Small polar metabolites in lung of male and female F344 rats across an endurance treadmill training time course

Six-month-old Fischer 344 rats of both sexes either ran on a treadmill five days a week at about 70% of maximal oxygen uptake, with duration and intensity rising progressively, or were placed on a stationary treadmill as sedentary controls. Lungs were collected after 1, 2, 4 or 8 weeks of training, and from controls at the 8-week point. Tissue powder was extracted in acidified organic solvent and profiled by hydrophilic-interaction chromatography with positive-mode mass spectrometry.

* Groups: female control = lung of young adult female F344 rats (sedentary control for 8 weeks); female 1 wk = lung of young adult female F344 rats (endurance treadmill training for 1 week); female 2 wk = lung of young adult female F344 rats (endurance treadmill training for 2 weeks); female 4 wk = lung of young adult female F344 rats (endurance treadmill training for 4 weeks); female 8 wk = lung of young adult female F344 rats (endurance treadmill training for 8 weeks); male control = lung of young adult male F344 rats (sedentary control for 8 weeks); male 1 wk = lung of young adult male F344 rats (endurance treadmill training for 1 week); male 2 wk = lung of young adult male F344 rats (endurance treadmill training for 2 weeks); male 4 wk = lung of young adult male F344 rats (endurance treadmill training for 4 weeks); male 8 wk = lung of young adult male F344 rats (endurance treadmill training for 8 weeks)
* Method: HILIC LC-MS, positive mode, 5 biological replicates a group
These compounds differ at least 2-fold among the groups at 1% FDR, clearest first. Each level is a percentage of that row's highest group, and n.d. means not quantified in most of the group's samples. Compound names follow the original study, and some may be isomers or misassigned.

Molecule,female control,female 1 wk,female 2 wk,female 4 wk,female 8 wk,male control,male 1 wk,male 2 wk,male 4 wk,male 8 wk
Cadaverine,7,12,43,3,18,69,79,69,85,100
N-Acetyltryptophan,81,89,100,52,48,17,16,17,22,17
N4-Acetylcytidine,89,100,100,92,99,29,30,32,42,47
N-Methylproline,23,100,76,24,24,35,40,48,22,42
5-Methylcytosine,85,81,82,77,100,37,37,34,50,57
Uric acid,59,72,100,76,71,15,19,37,24,60
Phenylacetylglycine,42,100,93,53,63,25,19,30,28,30
2-Aminoisobutyric acid,66,89,100,42,35,31,34,34,33,33
Ala-Ala,54,89,88,37,54,55,60,75,100,48
Xanthosine,21,82,100,97,72,16,18,31,17,45
CAR 20:4,53,64,62,44,44,86,96,100,77,71
Hippuric acid,50,42,63,50,100,43,25,40,50,57
Methylimidazoleacetic acid,39,73,77,26,44,50,58,51,63,100
Homoarginine,63,68,100,47,58,35,35,42,42,62
Imidazolepropionic acid,43,42,46,36,49,78,78,82,100,85
CAR 18:2,54,67,75,56,47,74,100,94,69,83
Deoxyadenosine,77,97,92,37,100,69,85,91,96,61
Anserine,27,26,31,39,32,56,42,27,54,100
LPC 16:1,54,60,49,54,63,61,50,56,55,100
4-Pyridoxic acid,93,91,95,100,87,57,56,55,49,55
SM with a 14:0 acyl chain,100,38,50,83,70,58,45,56,74,79

Sex separates these metabolites more clearly than training time does. N-acetyltryptophan, N4-acetylcytidine, 5-methylcytosine and 4-pyridoxic acid run higher in every female group, while cadaverine and imidazolepropionic acid run higher in males. Cadaverine and imidazolepropionic acid are largely of gut-microbial or dietary origin and likely reach the lung through the blood it contains.